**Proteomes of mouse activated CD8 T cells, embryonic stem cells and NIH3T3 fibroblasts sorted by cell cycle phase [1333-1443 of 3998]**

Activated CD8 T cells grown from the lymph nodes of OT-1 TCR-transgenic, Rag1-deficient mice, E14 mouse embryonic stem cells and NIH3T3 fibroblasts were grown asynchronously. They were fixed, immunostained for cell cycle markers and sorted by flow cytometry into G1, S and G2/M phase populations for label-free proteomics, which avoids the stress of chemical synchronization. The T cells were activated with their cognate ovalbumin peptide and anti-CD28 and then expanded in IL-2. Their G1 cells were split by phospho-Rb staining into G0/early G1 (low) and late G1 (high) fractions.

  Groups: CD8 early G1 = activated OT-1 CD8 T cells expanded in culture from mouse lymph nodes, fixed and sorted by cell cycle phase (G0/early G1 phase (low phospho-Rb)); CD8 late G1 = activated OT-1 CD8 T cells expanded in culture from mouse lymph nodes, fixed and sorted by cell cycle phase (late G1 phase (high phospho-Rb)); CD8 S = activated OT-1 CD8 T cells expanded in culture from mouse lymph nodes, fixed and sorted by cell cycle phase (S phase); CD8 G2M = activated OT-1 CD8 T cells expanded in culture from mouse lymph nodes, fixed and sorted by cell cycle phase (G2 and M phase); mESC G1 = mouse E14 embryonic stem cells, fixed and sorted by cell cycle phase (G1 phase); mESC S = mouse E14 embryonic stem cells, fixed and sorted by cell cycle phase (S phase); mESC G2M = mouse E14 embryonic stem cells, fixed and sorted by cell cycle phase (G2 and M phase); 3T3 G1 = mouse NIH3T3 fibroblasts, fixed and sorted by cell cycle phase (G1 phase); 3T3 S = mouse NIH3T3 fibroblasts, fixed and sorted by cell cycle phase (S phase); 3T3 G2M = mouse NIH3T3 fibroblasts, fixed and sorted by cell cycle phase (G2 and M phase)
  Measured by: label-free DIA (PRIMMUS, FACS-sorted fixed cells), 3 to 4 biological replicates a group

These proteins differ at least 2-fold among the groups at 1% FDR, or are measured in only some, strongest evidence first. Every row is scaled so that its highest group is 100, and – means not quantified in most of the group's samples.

| gene | accession | name | CD8 early G1 | CD8 late G1 | CD8 S | CD8 G2M | mESC G1 | mESC S | mESC G2M | 3T3 G1 | 3T3 S | 3T3 G2M |
| --- | --- | --- | --- | --- | --- | --- | --- | --- | --- | --- | --- | --- |
| Ptprc | P06800 | Receptor-type tyrosine-protein phosphatase C | 100 | 95 | 90 | 90 | – | – | – | 28 | – | – |
| Dhx32 | Q8BZS9 | Putative pre-mRNA-splicing factor ATP-dependent RNA helicase DHX32 | – | 21 | 24 | 16 | 99 | 88 | 100 | – | 21 | – |
| Cdkn2a | Q64364 | Tumor suppressor ARF | 100 | 39 | 43 | 44 | – | 15 | – | – | – | – |
| Lsg1 | Q3UM18 | Large subunit GTPase 1 homolog | 43 | 45 | 45 | 44 | 97 | 100 | 97 | 44 | 42 | 40 |
| Dnmt1 | P13864 | DNA (cytosine-5)-methyltransferase 1 | 70 | 90 | 100 | 99 | 43 | 45 | 45 | 32 | 39 | 38 |
| Fau | P62862 | Ubiquitin-like FUBI-ribosomal protein eS30 fusion protein | 9 | 12 | 12 | 11 | 82 | 61 | 72 | 84 | 100 | 81 |
| Actr8 | Q8R2S9 | Actin-related protein 8 | 56 | 51 | 56 | 54 | 80 | 79 | 100 | 31 | 33 | 35 |
| Gga3 | Q8BMI3 | ADP-ribosylation factor-binding protein GGA3 | 49 | 52 | 51 | 47 | 98 | 93 | 100 | 36 | 34 | 36 |
| Wbp4 | Q61048 | WW domain-binding protein 4 | 75 | 90 | 86 | 83 | 34 | 35 | 33 | 92 | 100 | 92 |
| Fbxl12 | Q9EPX5 | F-box/LRR-repeat protein 12 | 12 | 20 | 100 | 19 | 5 | – | – | 9 | 9 | 9 |
| Cdca2 | Q14B71 | Cell division cycle-associated protein 2 | 27 | 54 | 84 | 100 | 45 | 47 | 44 | – | – | 42 |
| Prkacb | P68181 | cAMP-dependent protein kinase catalytic subunit beta | 100 | 91 | 86 | 84 | 23 | 25 | 29 | 84 | 68 | 74 |
| Cul4a | Q3TCH7 | Cullin-4A | 42 | 41 | 40 | 41 | 32 | 29 | 31 | 100 | 90 | 99 |
| Tacc2 | Q9JJG0 | Transforming acidic coiled-coil-containing protein 2 | – | 46 | 25 | – | 98 | 100 | 92 | 86 | 82 | 75 |
| Tmem161a | Q8VCA6 | Transmembrane protein 161A | 26 | 21 | 21 | 26 | 55 | 62 | 75 | 79 | 100 | 88 |
| Kdm1a | Q6ZQ88 | Lysine-specific histone demethylase 1A | 52 | 53 | 49 | 51 | 89 | 97 | 100 | 37 | 36 | 36 |
| Flot2 | Q60634 | Flotillin-2 | 56 | 49 | 48 | 54 | 36 | 39 | 39 | 95 | 100 | 99 |
| Plekha2 | Q9ERS5 | Pleckstrin homology domain-containing family A member 2 | 100 | 86 | 80 | 81 | 29 | 29 | 24 | 16 | 23 | 25 |
| Pkp4 | Q68FH0 | Plakophilin-4 | 26 | 33 | 26 | 29 | 100 | 97 | 100 | 52 | 61 | 60 |
| Aldoa | P05064 | Fructose-bisphosphate aldolase A | 100 | 91 | 86 | 84 | 69 | 72 | 71 | 42 | 43 | 41 |
| Taf4b | G5E8Z2 | Transcription initiation factor TFIID subunit 4B | 34 | 32 | 32 | 30 | 100 | 92 | 93 | – | – | 26 |
| Rnf114 | Q9ET26 | E3 ubiquitin-protein ligase RNF114 | 91 | 100 | 95 | 100 | 43 | 42 | 45 | 30 | 29 | 28 |
| Utp14a | Q640M1 | U3 small nucleolar RNA-associated protein 14 homolog A | 71 | 73 | 70 | 71 | 99 | 100 | 99 | 39 | 39 | 39 |
| Fbxo11 | Q7TPD1 | F-box only protein 11 | 31 | 36 | 31 | 39 | 72 | 82 | 62 | 99 | 100 | 96 |
| Trmt2a | Q8BNV1 | tRNA (uracil-5-)-methyltransferase homolog A | 88 | 100 | 100 | 95 | 58 | 53 | 54 | 30 | 32 | 30 |
| Tmem9b | Q9JJR8 | Transmembrane protein 9B | 100 | 93 | 95 | 91 | – | 29 | 26 | 43 | 44 | 44 |
| Sptan1 | P16546 | Spectrin alpha chain, non-erythrocytic 1 | 43 | 39 | 39 | 38 | 54 | 55 | 51 | 87 | 100 | 90 |
| Gar1 | Q9CY66 | H/ACA ribonucleoprotein complex subunit 1 | 100 | 98 | 93 | 93 | 62 | 54 | 60 | 35 | 33 | 34 |
| Myef2 | Q8C854 | Myelin expression factor 2 | 42 | 40 | 41 | 39 | 89 | 88 | 100 | 71 | 72 | 80 |
| Pacs1 | Q8K212 | Phosphofurin acidic cluster sorting protein 1 | 100 | 96 | 92 | 94 | 32 | 30 | 31 | 63 | 63 | 57 |
| Golga7 | Q91W53 | Golgin subfamily A member 7 | 100 | 96 | 94 | 90 | 43 | 53 | 53 | 38 | 37 | 36 |
| Bles03 | Q8VD62 | UPF0696 protein C11orf68 homolog | 35 | 33 | 33 | 28 | 30 | 33 | 38 | 100 | 97 | 92 |
| Acat2 | Q8CAY6 | Acetyl-CoA acetyltransferase, cytosolic | 71 | 65 | 62 | 62 | 35 | 36 | 44 | 100 | 97 | 95 |
| Pmm2 | Q9Z2M7 | Phosphomannomutase 2 | 100 | 96 | 91 | 90 | 45 | 45 | 40 | 68 | 70 | 65 |
| Zfp91 | Q62511 | E3 ubiquitin-protein ligase ZFP91 | 43 | 50 | 46 | 47 | 43 | 42 | 23 | 100 | 77 | 83 |
| Akt2 | Q60823 | RAC-beta serine/threonine-protein kinase | 100 | 95 | 93 | 95 | 34 | 36 | 34 | 51 | 49 | 49 |
| Znf532 | Q6NXK2 | Zinc finger protein 532 | – | – | – | – | 100 | 92 | 95 | 27 | 31 | 28 |
| Rock2 | P70336 | Rho-associated protein kinase 2 | 46 | 48 | 49 | 50 | 37 | 36 | 35 | 95 | 91 | 100 |
| Vrk1 | Q80X41 | Serine/threonine-protein kinase VRK1 | 100 | 92 | 91 | 94 | 49 | 53 | 48 | 43 | 43 | 44 |
| Dcps | Q9DAR7 | m7GpppX diphosphatase | 100 | 96 | 99 | 95 | 39 | 44 | 42 | 55 | 52 | 57 |
| Endod1 | Q8C522 | Endonuclease domain-containing 1 protein | 96 | 100 | 96 | 99 | – | – | – | 42 | 41 | 41 |
| Rfk | Q8CFV9 | Riboflavin kinase | 56 | 55 | 54 | 53 | 22 | 100 | 32 | 27 | 19 | 10 |
| Por | P37040 | NADPH--cytochrome P450 reductase | 72 | 74 | 72 | 73 | 38 | 43 | 42 | 95 | 97 | 100 |
| Brd3 | Q8K2F0 | Bromodomain-containing protein 3 | 44 | 48 | 46 | 45 | 99 | 100 | 95 | 55 | 57 | 59 |
| Ncaph | Q8C156 | Condensin complex subunit 2 | 81 | 93 | 97 | 100 | 57 | 54 | 56 | 43 | 47 | 50 |
| Slc38a10 | Q5I012 | Solute carrier family 38 member 10 | 43 | 43 | 45 | 46 | 21 | 19 | 13 | 98 | 100 | 84 |
| Pxk | Q8BX57 | PX domain-containing protein kinase-like protein | 65 | 63 | 63 | 63 | 41 | 39 | 47 | 94 | 98 | 100 |
| Etnk1 | Q9D4V0 | Ethanolamine kinase 1 | 95 | 100 | 91 | 89 | 81 | 86 | 77 | 46 | 42 | 35 |
| Sgf29 | Q9DA08 | SAGA-associated factor 29 | 49 | 52 | 50 | 54 | 100 | 91 | 92 | 36 | 34 | 35 |
| Zhx3 | Q8C0Q2 | Zinc fingers and homeoboxes protein 3 | 30 | 43 | 43 | 50 | – | – | – | 90 | 100 | 92 |
| Nrbp1 | Q99J45 | Nuclear receptor-binding protein | 100 | 90 | 87 | 85 | 40 | 44 | 52 | 98 | 93 | 95 |
| Smarcd3 | Q6P9Z1 | SWI/SNF-related matrix-associated actin-dependent regulator of chromatin subfamily D member 3 | – | – | – | – | – | 24 | 33 | 91 | 85 | 100 |
| Rad54l | P70270 | DNA repair and recombination protein RAD54-like | 38 | 65 | 84 | 81 | 95 | 95 | 100 | 27 | 40 | 40 |
| Trmt10a | Q8C1Z8 | tRNA methyltransferase 10 homolog A | 30 | 30 | 32 | 31 | 64 | 53 | 56 | 86 | 99 | 100 |
| Ano6 | Q6P9J9 | Anoctamin-6 | 40 | 37 | 37 | 39 | 52 | 33 | 29 | 100 | 97 | 98 |
| Nudt16 | Q6P3D0 | U8 snoRNA-decapping enzyme | 100 | 82 | 76 | 80 | – | – | 15 | – | 12 | – |
| Tdrp | Q8C5P7 | Testis development-related protein | 37 | 35 | 33 | 41 | 100 | 94 | 88 | 23 | – | – |
| Foxp4 | Q9DBY0 | Forkhead box protein P4 | 32 | 33 | 32 | 34 | 99 | 100 | 89 | 52 | 53 | 46 |
| Arl15 | Q8BGR6 | ADP-ribosylation factor-like protein 15 | 37 | 31 | 36 | 30 | 100 | 76 | 81 | 72 | 79 | 76 |
| Rap1a | P62835 | Ras-related protein Rap-1A | 93 | 89 | 91 | 100 | 18 | 16 | 14 | 29 | 23 | 24 |
| Ikbkg | O88522 | NF-kappa-B essential modulator | 100 | 89 | 89 | 94 | 30 | 30 | 30 | 74 | 64 | 72 |
| Gmpr2 | Q99L27 | GMP reductase 2 | 100 | 93 | 88 | 97 | 31 | 42 | 40 | 89 | 99 | 92 |
| Armc5 | Q5EBP3 | Armadillo repeat-containing protein 5 | 100 | 97 | 97 | 85 | – | 50 | 52 | – | – | 16 |
| Gopc | Q8BH60 | Golgi-associated PDZ and coiled-coil motif-containing protein | 98 | 100 | 97 | 99 | 41 | 45 | 46 | 96 | 95 | 94 |
| Itgb3 | O54890 | Integrin beta-3 | 100 | 68 | 62 | 62 | – | – | – | 21 | 32 | 33 |
| Saraf | Q8R3Q0 | Store-operated calcium entry-associated regulatory factor | 100 | 92 | 83 | 84 | – | – | – | 26 | – | – |
| Hmox2 | O70252 | Heme oxygenase 2 | 97 | 100 | 98 | 99 | 44 | 39 | 41 | 62 | 56 | 55 |
| Cfap36 | Q8C6E0 | Cilia- and flagella-associated protein 36 | 46 | 39 | 41 | 39 | 46 | 46 | 41 | 96 | 91 | 100 |
| Ubtf | P25976 | Nucleolar transcription factor 1 | 88 | 95 | 95 | 97 | 100 | 100 | 92 | 46 | 46 | 44 |
| Nfatc2ip | O09130 | NFATC2-interacting protein | 31 | 32 | 37 | 34 | 100 | 96 | 97 | 35 | 29 | 26 |
| Fkbp4 | P30416 | Peptidyl-prolyl cis-trans isomerase FKBP4 | 50 | 53 | 53 | 52 | 100 | 99 | 100 | 43 | 41 | 40 |
| Hjurp | Q6PG16 | Holliday junction recognition protein | 29 | 55 | 81 | 100 | 95 | 69 | 87 | 25 | 27 | 41 |
| Cul4b | A2A432 | Cullin-4B | 33 | 35 | 33 | 33 | 100 | 99 | 98 | 39 | 37 | 38 |
| Ndufa4 | Q62425 | Cytochrome c oxidase subunit NDUFA4 | 25 | 28 | 32 | 29 | 72 | 79 | 83 | 100 | 99 | 100 |
| Ube2c | Q9D1C1 | Ubiquitin-conjugating enzyme E2 C | 38 | 51 | 50 | 86 | 84 | 68 | 100 | 43 | 35 | 64 |
| Wdr5 | P61965 | WD repeat-containing protein 5 | 57 | 61 | 60 | 56 | 86 | 88 | 100 | 41 | 37 | 37 |
| Mat2a | Q3THS6 | S-adenosylmethionine synthase isoform type-2 | 33 | 40 | 39 | 39 | 87 | 100 | 94 | 45 | 50 | 50 |
| Nt5dc3 | Q3UHB1 | 5'-nucleotidase domain-containing protein 3 | 39 | 42 | 39 | 45 | 64 | 42 | 34 | 93 | 100 | 96 |
| Ncf1 | Q09014 | Neutrophil cytosol factor 1 | 31 | 24 | 25 | 22 | 74 | 100 | 93 | 100 | 73 | 80 |
| Mvk | Q9R008 | Mevalonate kinase | 42 | 37 | 34 | 34 | 27 | 39 | 42 | 96 | 96 | 100 |
| Uap1 | Q91YN5 | UDP-N-acetylhexosamine pyrophosphorylase | 59 | 57 | 63 | 62 | 18 | 19 | 20 | 85 | 86 | 100 |
| Pcolce | Q61398 | Procollagen C-endopeptidase enhancer 1 | – | – | – | – | 12 | 14 | 8 | 88 | 100 | 85 |
| Uxs1 | Q91XL3 | UDP-glucuronic acid decarboxylase 1 | 52 | 68 | 66 | 66 | 27 | 34 | 36 | 92 | 100 | 88 |
| Tpp2 | Q64514 | Tripeptidyl-peptidase 2 | 100 | 99 | 92 | 91 | 47 | 43 | 49 | 64 | 61 | 62 |
| Ndfip1 | Q8R0W6 | NEDD4 family-interacting protein 1 | 100 | 84 | 75 | 62 | – | 30 | 23 | 32 | – | – |
| Bphl | Q8R164 | Serine hydrolase BPHL | 50 | 36 | 33 | 38 | 42 | 43 | 40 | 100 | 92 | 96 |
| Itga5 | P11688 | Integrin alpha-5 | 17 | 18 | 18 | 20 | 31 | 30 | 34 | 91 | 100 | 81 |
| Tubal3 | Q3UX10 | Tubulin alpha chain-like 3 | 100 | 75 | 71 | 62 | 29 | 27 | 30 | 19 | 22 | 25 |
| Ly75 | Q60767 | Lymphocyte antigen 75 | 37 | 41 | 38 | 39 | 50 | 49 | 54 | 98 | 100 | 96 |
| Pdia3 | P27773 | Protein disulfide-isomerase A3 | 74 | 70 | 67 | 66 | 43 | 44 | 41 | 88 | 100 | 94 |
| Rnh1 | Q91VI7 | Ribonuclease inhibitor | 100 | 87 | 81 | 83 | 32 | 32 | 31 | 93 | 87 | 98 |
| Zzef1 | Q5SSH7 | Zinc finger ZZ-type and EF-hand domain-containing protein 1 | 69 | 66 | 63 | 62 | 42 | 31 | 28 | 93 | 89 | 100 |
| Ash2l | Q91X20 | Set1/Ash2 histone methyltransferase complex subunit ASH2 | 52 | 52 | 51 | 54 | 98 | 94 | 100 | 46 | 44 | 43 |
| Sh3pxd2a | O89032 | SH3 and PX domain-containing protein 2A | – | – | – | – | 23 | 27 | 30 | 100 | 97 | 98 |
| Usp42 | B2RQC2 | Ubiquitin carboxyl-terminal hydrolase 42 | 32 | 38 | 39 | 40 | 92 | 94 | 100 | 68 | 65 | 64 |
| Cep78 | Q6IRU7 | Centrosomal protein of 78 kDa | 22 | 34 | 46 | 43 | 54 | 75 | 100 | 23 | 50 | 53 |
| Eif2b2 | Q99LD9 | Translation initiation factor eIF2B subunit beta | 86 | 94 | 94 | 97 | 95 | 98 | 100 | 51 | 53 | 47 |
| Dennd2a | Q8C4S8 | DENN domain-containing protein 2A | 63 | 48 | 45 | 44 | 30 | 54 | 32 | 96 | 99 | 100 |
| Zdhhc20 | Q5Y5T1 | Palmitoyltransferase ZDHHC20 | 100 | 90 | 85 | 83 | – | – | 13 | 72 | 70 | 69 |
| Mtif2 | Q91YJ5 | Translation initiation factor IF-2, mitochondrial | 47 | 37 | 39 | 46 | 100 | 97 | 89 | 70 | 73 | 65 |
| Sptbn1 | Q62261 | Spectrin beta chain, non-erythrocytic 1 | 46 | 42 | 42 | 42 | 45 | 46 | 45 | 90 | 100 | 92 |
| Ccdc93 | Q7TQK5 | Coiled-coil domain-containing protein 93 | 91 | 83 | 79 | 84 | 41 | 45 | 47 | 97 | 98 | 100 |
| Thumpd3 | P97770 | tRNA (guanine(6)-N(2))-methyltransferase THUMP3 | 85 | 84 | 85 | 81 | 88 | 100 | 96 | 44 | 42 | 43 |
| Cobl | Q5NBX1 | Protein cordon-bleu | – | – | – | – | 90 | 80 | 100 | 18 | 22 | 16 |
| Ift27 | Q9D0P8 | Intraflagellar transport protein 27 homolog | 48 | 69 | 62 | 51 | 23 | 28 | 33 | 92 | 89 | 100 |
| Mrtfb | P59759 | Myocardin-related transcription factor B | 27 | 26 | 27 | 30 | 50 | 40 | 44 | 93 | 100 | 90 |
| Nol8 | Q3UHX0 | Nucleolar protein 8 | 71 | 74 | 71 | 74 | 100 | 100 | 94 | 39 | 41 | 45 |
| Natd1 | Q9DBW3 | Protein NATD1 | 26 | 41 | 30 | 30 | 94 | 100 | 91 | 67 | 63 | 62 |
| Lgalsl | Q8VED9 | Galectin-related protein | 35 | 41 | 40 | 39 | – | 23 | 32 | 86 | 100 | 82 |
| Ebna1bp2 | Q9D903 | Probable rRNA-processing protein EBP2 | 77 | 77 | 75 | 76 | 97 | 100 | 94 | 46 | 49 | 44 |
| Brix1 | Q9DCA5 | Ribosome biogenesis protein BRX1 homolog | 100 | 96 | 90 | 92 | 95 | 86 | 90 | 44 | 41 | 40 |